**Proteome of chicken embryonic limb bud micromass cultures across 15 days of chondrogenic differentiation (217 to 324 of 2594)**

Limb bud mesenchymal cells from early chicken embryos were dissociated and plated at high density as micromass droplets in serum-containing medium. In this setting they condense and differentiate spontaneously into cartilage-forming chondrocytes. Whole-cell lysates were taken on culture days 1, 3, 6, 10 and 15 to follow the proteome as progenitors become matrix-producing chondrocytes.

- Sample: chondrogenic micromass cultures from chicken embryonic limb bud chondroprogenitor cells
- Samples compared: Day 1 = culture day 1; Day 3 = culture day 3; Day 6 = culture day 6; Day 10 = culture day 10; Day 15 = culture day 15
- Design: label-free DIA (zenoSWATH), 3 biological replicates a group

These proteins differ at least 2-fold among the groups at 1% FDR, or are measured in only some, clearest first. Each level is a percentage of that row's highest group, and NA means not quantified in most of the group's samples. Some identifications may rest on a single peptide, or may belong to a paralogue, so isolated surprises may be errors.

- O73665, Desmin  Day 1 = 26, Day 3 = 100, Day 6 = 95, Day 10 = 66, Day 15 = 17
- FUS, RRM domain-containing protein [E1BT66]  Day 1 = 100, Day 3 = 50, Day 6 = 35, Day 10 = 25, Day 15 = 18
- EIF4B, RRM domain-containing protein [A0A1L1RTK9]  Day 1 = 100, Day 3 = 16, Day 6 = NA, Day 10 = 15, Day 15 = 15
- RCJMB04_1d3, Septin-type G domain-containing protein [Q5F4B7]  Day 1 = 19, Day 3 = 21, Day 6 = 27, Day 10 = 73, Day 15 = 100
- HMGA1, High mobility group A1b [Q6W8X3]  Day 1 = 100, Day 3 = 40, Day 6 = NA, Day 10 = 23, Day 15 = 11
- FKBP11, Peptidylprolyl isomerase [A0A1D5NYW5]  Day 1 = 21, Day 3 = 40, Day 6 = 57, Day 10 = 95, Day 15 = 100
- ADSSL1, Adenylosuccinate synthetase isozyme 1 [F1NVD4]  Day 1 = 18, Day 3 = 46, Day 6 = 52, Day 10 = 79, Day 15 = 100
- RCN1, Uncharacterized protein [E1BXF4]  Day 1 = 41, Day 3 = 15, Day 6 = 24, Day 10 = 73, Day 15 = 100
- HTRA1, Uncharacterized protein [A0A1D5PSR5]  Day 1 = 19, Day 3 = 14, Day 6 = 53, Day 10 = 100, Day 15 = 50
- O57580, High molecular mass nuclear antigen  Day 1 = 100, Day 3 = 27, Day 6 = 10, Day 10 = 7, Day 15 = NA
- GSTT1L, Glutathione transferase [E1BUB6]  Day 1 = 6, Day 3 = 12, Day 6 = 40, Day 10 = 60, Day 15 = 100
- CTTN, SH3 domain-containing protein [F1NU55]  Day 1 = 100, Day 3 = 16, Day 6 = 16, Day 10 = 35, Day 15 = 55
- ACTN1, Alpha-actinin-4 [A0A1D5P9P3]  Day 1 = 22, Day 3 = 48, Day 6 = 73, Day 10 = 74, Day 15 = 100
- ACP2, Uncharacterized protein [Q5ZIB1]  Day 1 = 19, Day 3 = 33, Day 6 = 52, Day 10 = 66, Day 15 = 100
- PFKP, ATP-dependent 6-phosphofructokinase [A0A1D5NYM1]  Day 1 = 23, Day 3 = 45, Day 6 = 54, Day 10 = 75, Day 15 = 100
- MYH1A, Fast myosin heavy chain HCIII [Q8AY28]  Day 1 = 11, Day 3 = 100, Day 6 = 24, Day 10 = 18, Day 15 = NA
- GNS, N-acetylglucosamine-6-sulfatase [F1NI04]  Day 1 = 19, Day 3 = 49, Day 6 = 76, Day 10 = 70, Day 15 = 100
- SLC44A1, Uncharacterized protein [A0A3Q2U280]  Day 1 = 11, Day 3 = 27, Day 6 = 39, Day 10 = 72, Day 15 = 100
- NAGLU, Uncharacterized protein [A0A1D5NU78]  Day 1 = 16, Day 3 = 38, Day 6 = 76, Day 10 = 66, Day 15 = 100
- PFKP, ATP-dependent 6-phosphofructokinase [Q8AYP9]  Day 1 = 18, Day 3 = 52, Day 6 = 61, Day 10 = 82, Day 15 = 100
- EZR, Radixin [Q5F347]  Day 1 = 24, Day 3 = 42, Day 6 = 61, Day 10 = 71, Day 15 = 100
- PPIC, PPIase cyclophilin-type domain-containing protein [F1NZW7]  Day 1 = 17, Day 3 = 35, Day 6 = 63, Day 10 = 86, Day 15 = 100
- ARPC1B, Actin-related protein 2/3 complex subunit [Q5ZI99]  Day 1 = 21, Day 3 = 47, Day 6 = 76, Day 10 = 85, Day 15 = 100
- TNC, Tenascin [A0A1D5NZY0]  Day 1 = 43, Day 3 = 19, Day 6 = 21, Day 10 = 100, Day 15 = 33
- A0A1D5PVT6, LAM_G_DOMAIN domain-containing protein  Day 1 = 12, Day 3 = 57, Day 6 = 81, Day 10 = 100, Day 15 = 90
- PRPH, IF rod domain-containing protein [A0A1D5PFV7]  Day 1 = 30, Day 3 = 97, Day 6 = 100, Day 10 = 62, Day 15 = 11
- NDUFS8, Complex I-23kD [A0A1D5PE41]  Day 1 = 100, Day 3 = 40, Day 6 = 13, Day 10 = 29, Day 15 = 25
- SNRPC, U1 small nuclear ribonucleoprotein C [A0A1I7Q3Y9]  Day 1 = 100, Day 3 = 17, Day 6 = 17, Day 10 = 17, Day 15 = 14
- COX6A1, Cytochrome c oxidase subunit [A0A1L1RSG1]  Day 1 = 100, Day 3 = 14, Day 6 = 15, Day 10 = NA, Day 15 = 7
- RRP15, RRP15-like protein [F1P155]  Day 1 = 100, Day 3 = 68, Day 6 = 16, Day 10 = 43, Day 15 = 60
- PDLIM1, Uncharacterized protein [E1C852]  Day 1 = 19, Day 3 = 16, Day 6 = 47, Day 10 = 52, Day 15 = 100
- ADD1, Aldolase_II domain-containing protein [Q5F3S3]  Day 1 = 100, Day 3 = 72, Day 6 = 44, Day 10 = 22, Day 15 = 12
- AKR1D1, Aldo_ket_red domain-containing protein [E1BU27]  Day 1 = 21, Day 3 = 78, Day 6 = 100, Day 10 = 59, Day 15 = 46
- INTS5, INTS5_C domain-containing protein [A0A3Q2U262]  Day 1 = 100, Day 3 = 22, Day 6 = 10, Day 10 = 9, Day 15 = 9
- ADNP, Uncharacterized protein [E1C3L1]  Day 1 = 100, Day 3 = 76, Day 6 = 68, Day 10 = 26, Day 15 = 11
- LOC112530285, SAP domain-containing protein [A0A3Q2UCQ1]  Day 1 = 100, Day 3 = 22, Day 6 = 12, Day 10 = 20, Day 15 = 23
- IGF2BP1, IGF-II mRNA-binding protein 1 [A0A452J842]  Day 1 = 100, Day 3 = 34, Day 6 = 19, Day 10 = 27, Day 15 = 22
- SMARCA4, Uncharacterized protein [Q90753]  Day 1 = 100, Day 3 = 44, Day 6 = 21, Day 10 = 11, Day 15 = 10
- SMARCB1, Matrix metalloproteinase 11 [A0A193BL17]  Day 1 = 100, Day 3 = 41, Day 6 = 31, Day 10 = 22, Day 15 = 16
- SLC35B2, Uncharacterized protein [A0A3Q2UH62]  Day 1 = 19, Day 3 = 41, Day 6 = 54, Day 10 = 100, Day 15 = 94
- CG-16, Galectin [A0A452J7X2]  Day 1 = 22, Day 3 = 100, Day 6 = 73, Day 10 = 47, Day 15 = 28
- NUP62, Nsp1_C domain-containing protein [F1NFA8]  Day 1 = 100, Day 3 = 6, Day 6 = 6, Day 10 = 10, Day 15 = 14
- GATD3AL2, Uncharacterized protein [E1C2F4]  Day 1 = NA, Day 3 = 13, Day 6 = 100, Day 10 = 94, Day 15 = 94
- AQP1, Aquaporin-1 [Q2MCJ7]  Day 1 = NA, Day 3 = 12, Day 6 = 49, Day 10 = 63, Day 15 = 100
- GLUD2, Glutamate dehydrogenase (NAD(P)(+)) [A0A1D5NT61]  Day 1 = 25, Day 3 = 38, Day 6 = 67, Day 10 = 77, Day 15 = 100
- PLCG1, 1-phosphatidylinositol 4,5-bisphosphate phosphodiesterase gamma [F1NN68]  Day 1 = 78, Day 3 = 100, Day 6 = 58, Day 10 = 32, Day 15 = 20
- PYCR1, Pyrroline-5-carboxylate reductase [A0A1D5PKK0]  Day 1 = 31, Day 3 = 26, Day 6 = 66, Day 10 = 64, Day 15 = 100
- MSH2, DNA mismatch repair protein [F1NV33]  Day 1 = 100, Day 3 = 70, Day 6 = 45, Day 10 = 29, Day 15 = 17
- FKBP7, Peptidylprolyl isomerase [I6WF69]  Day 1 = 16, Day 3 = 37, Day 6 = 75, Day 10 = 87, Day 15 = 100
- AOX1, Aldehyde oxidase [F1NE68]  Day 1 = 13, Day 3 = 10, Day 6 = 11, Day 10 = 33, Day 15 = 100
- RCJMB04_2a19, WD_REPEATS_REGION domain-containing protein [Q5ZMH2]  Day 1 = 100, Day 3 = 38, Day 6 = 21, Day 10 = 32, Day 15 = 40
- CRMP1A, Collapsin response mediator protein-1B [Q71SG3]  Day 1 = 100, Day 3 = 53, Day 6 = 44, Day 10 = 30, Day 15 = 23
- RCC2, Uncharacterized protein [A0A1D5NZM5]  Day 1 = 67, Day 3 = 100, Day 6 = 72, Day 10 = 36, Day 15 = 26
- FAM129B, PH domain-containing protein [F1NZE1]  Day 1 = 20, Day 3 = 18, Day 6 = 22, Day 10 = 64, Day 15 = 100
- BBOX1, Gamma-butyrobetaine hydroxylase [E1BXI0]  Day 1 = 21, Day 3 = 44, Day 6 = 100, Day 10 = 41, Day 15 = 40
- FTSJ3, pre-rRNA processing protein FTSJ3 [A0A1D5PNW7]  Day 1 = 100, Day 3 = 35, Day 6 = 14, Day 10 = 24, Day 15 = 33
- RAP1A, Uncharacterized protein [F1NSA8]  Day 1 = 26, Day 3 = 42, Day 6 = 59, Day 10 = 75, Day 15 = 100
- DPP7, Uncharacterized protein [A0A1D5NYY8]  Day 1 = 21, Day 3 = 36, Day 6 = 75, Day 10 = 60, Day 15 = 100
- TRIM47, Uncharacterized protein [A0A1D5P0M2]  Day 1 = 19, Day 3 = 30, Day 6 = 54, Day 10 = 100, Day 15 = 99
- CADM1, Uncharacterized protein [A0A1D5P6B8]  Day 1 = 86, Day 3 = 100, Day 6 = 16, Day 10 = 16, Day 15 = NA
- NDRG1, Uncharacterized protein [A0A3Q3A8D7]  Day 1 = 9, Day 3 = 12, Day 6 = 29, Day 10 = 62, Day 15 = 100
- KCTD15, BTB domain-containing protein [E1BVH8]  Day 1 = 97, Day 3 = 100, Day 6 = 55, Day 10 = 26, Day 15 = 18
- CLN5, Uncharacterized protein [F1NZF1]  Day 1 = 14, Day 3 = 23, Day 6 = 45, Day 10 = 60, Day 15 = 100
- IGF2BP3, Insulin-like growth factor 2 mRNA-binding protein 3 [A0A1D5PTM1]  Day 1 = 100, Day 3 = 45, Day 6 = 25, Day 10 = 31, Day 15 = 21
- SELENBP1, Methanethiol oxidase [H9KYX6]  Day 1 = 22, Day 3 = 67, Day 6 = 100, Day 10 = 59, Day 15 = 57
- RCJMB04_8j5, Syntrophin beta 1 [Q5ZKZ8]  Day 1 = 13, Day 3 = 36, Day 6 = 73, Day 10 = 100, Day 15 = 77
- COL1A2, Collagen alpha-2(I) chain [A0A5H1ZRJ7]  Day 1 = 10, Day 3 = 34, Day 6 = 49, Day 10 = 99, Day 15 = 100
- UCHL5, Ubiquitin carboxyl-terminal hydrolase [F1P541]  Day 1 = 100, Day 3 = 19, Day 6 = 16, Day 10 = 29, Day 15 = 39
- RCJMB04_20o8, RRM domain-containing protein [Q5ZJ42]  Day 1 = 100, Day 3 = 26, Day 6 = 25, Day 10 = 24, Day 15 = 18
- SIL1, Fes1 domain-containing protein [A0A3Q2UFC6]  Day 1 = 17, Day 3 = 28, Day 6 = 63, Day 10 = 95, Day 15 = 100
- LIG1, DNA ligase (ATP) [A0A1L1RNF8]  Day 1 = 100, Day 3 = 64, Day 6 = 40, Day 10 = 18, Day 15 = 16
- A0A3Q2UPQ7, CHDCT2 domain-containing protein  Day 1 = 100, Day 3 = 47, Day 6 = 29, Day 10 = 30, Day 15 = 18
- PDCD6, Uncharacterized protein [F1NHD8]  Day 1 = 23, Day 3 = 31, Day 6 = 46, Day 10 = 78, Day 15 = 100
- ASNS, Asparagine synthetase [glutamine-hydrolyzing] [F1NWF6]  Day 1 = 24, Day 3 = 28, Day 6 = 39, Day 10 = 52, Day 15 = 100
- NUP153, Uncharacterized protein [A0A1D5PXQ1]  Day 1 = 100, Day 3 = 21, Day 6 = 11, Day 10 = 26, Day 15 = 19
- CPNE3, Uncharacterized protein [A0A1D5P3Y8]  Day 1 = 18, Day 3 = 33, Day 6 = 46, Day 10 = 67, Day 15 = 100
- ARSA, Sulfatase domain-containing protein [A0A1D5PS44]  Day 1 = 16, Day 3 = 31, Day 6 = 57, Day 10 = 65, Day 15 = 100
- O57613, Paranemin  Day 1 = 100, Day 3 = 36, Day 6 = 18, Day 10 = 19, Day 15 = 18
- PRIM1, DNA primase [A0A1D5PGK7]  Day 1 = 100, Day 3 = 62, Day 6 = 32, Day 10 = 16, Day 15 = NA
- GNPNAT1, Glucosamine 6-phosphate N-acetyltransferase [E1C0V1]  Day 1 = 20, Day 3 = 53, Day 6 = 69, Day 10 = 92, Day 15 = 100
- RCJMB04_2p9, Ribonucleoside-diphosphate reductase [Q5ZM69]  Day 1 = 77, Day 3 = 100, Day 6 = 72, Day 10 = 38, Day 15 = 24
- TIMP3, Tissue inhibitor of metalloproteinase 3 [Q7T190]  Day 1 = NA, Day 3 = 8, Day 6 = 19, Day 10 = 92, Day 15 = 100
- NDUFA4, Uncharacterized protein [R4GGZ2]  Day 1 = 100, Day 3 = 31, Day 6 = 40, Day 10 = 22, Day 15 = 16
- CBX5, Uncharacterized protein [A0A1D5NZ92]  Day 1 = 100, Day 3 = 87, Day 6 = 38, Day 10 = 25, Day 15 = 22
- MSH6, DNA mismatch repair protein [A0A1I7Q445]  Day 1 = 100, Day 3 = 70, Day 6 = 36, Day 10 = 22, Day 15 = 16
- A0A3Q3AFR2, Uncharacterized protein  Day 1 = 27, Day 3 = 100, Day 6 = 76, Day 10 = 62, Day 15 = 22
- KCTD12, BTB domain-containing protein [A0A1L1RYG0]  Day 1 = 15, Day 3 = 39, Day 6 = 91, Day 10 = 100, Day 15 = 30
- TSPAN6, Tetraspanin [E1C857]  Day 1 = 22, Day 3 = 55, Day 6 = 100, Day 10 = 87, Day 15 = 67
- RBM12B, Uncharacterized protein [Q5ZHZ9]  Day 1 = 100, Day 3 = 53, Day 6 = 33, Day 10 = 38, Day 15 = 24
- A0A3Q3AZN5, Uncharacterized protein  Day 1 = 40, Day 3 = 100, Day 6 = 48, Day 10 = 28, Day 15 = 12
- NOP16, Nucleolar protein 16 [E1C6R6]  Day 1 = 100, Day 3 = 40, Day 6 = 18, Day 10 = 36, Day 15 = 43
- HSPB1, Heat shock 27 kDa protein [F1P593]  Day 1 = 100, Day 3 = 18, Day 6 = 29, Day 10 = 77, Day 15 = 99
- RBMXL3, Uncharacterized protein [F1NCI5]  Day 1 = 100, Day 3 = 72, Day 6 = 45, Day 10 = 26, Day 15 = 19
- HNRNPH3, Uncharacterized protein [Q5F3D2]  Day 1 = 100, Day 3 = 29, Day 6 = 32, Day 10 = 26, Day 15 = 25
- HPCAL1, Hippocalcin-like protein 1 [A0A1D5PIH5]  Day 1 = 21, Day 3 = 38, Day 6 = 75, Day 10 = 100, Day 15 = 100
- METTL7A, Methyltransf_11 domain-containing protein [A0A1D5PA28]  Day 1 = 17, Day 3 = 17, Day 6 = 25, Day 10 = 48, Day 15 = 100
- CCDC88B, Calponin-homology (CH) domain-containing protein [A0A1D5PAT2]  Day 1 = 13, Day 3 = 18, Day 6 = 25, Day 10 = 81, Day 15 = 100
- P3H3, Procollagen-proline 3-dioxygenase [F1NGG8]  Day 1 = 17, Day 3 = 34, Day 6 = 55, Day 10 = 100, Day 15 = 70
- AOC3, Amine oxidase [A0A1D5PTV1]  Day 1 = 17, Day 3 = 35, Day 6 = 80, Day 10 = 70, Day 15 = 100
- LOC423693, RNA helicase [A0A1D5PDZ7]  Day 1 = 100, Day 3 = 37, Day 6 = 24, Day 10 = 25, Day 15 = 29
- FN1, Fibronectin [A0A3Q2TW07]  Day 1 = 100, Day 3 = 28, Day 6 = 38, Day 10 = 47, Day 15 = 28
- LOC107051359, Uncharacterized protein [A0A3Q2UBG0]  Day 1 = 17, Day 3 = 48, Day 6 = 72, Day 10 = 82, Day 15 = 100
- SRM, PABS domain-containing protein [A0A1D5NY06]  Day 1 = 22, Day 3 = 33, Day 6 = 60, Day 10 = 64, Day 15 = 100
- CRKL, Uncharacterized protein [F1P241]  Day 1 = 100, Day 3 = 29, Day 6 = 20, Day 10 = 28, Day 15 = 37
- AGA, Uncharacterized protein [F1NQI0]  Day 1 = 21, Day 3 = 34, Day 6 = 74, Day 10 = 68, Day 15 = 100
- HSPA12A, Uncharacterized protein [A0A3Q3ATZ6]  Day 1 = 23, Day 3 = 82, Day 6 = 100, Day 10 = 76, Day 15 = 58
- PRKCA, Protein kinase C [Q5F3X1]  Day 1 = 20, Day 3 = 52, Day 6 = 64, Day 10 = 100, Day 15 = 93
- GAPDH, Glyceraldehyde-3-phosphate dehydrogenase [H9NDQ3]  Day 1 = 23, Day 3 = 59, Day 6 = 65, Day 10 = 83, Day 15 = 100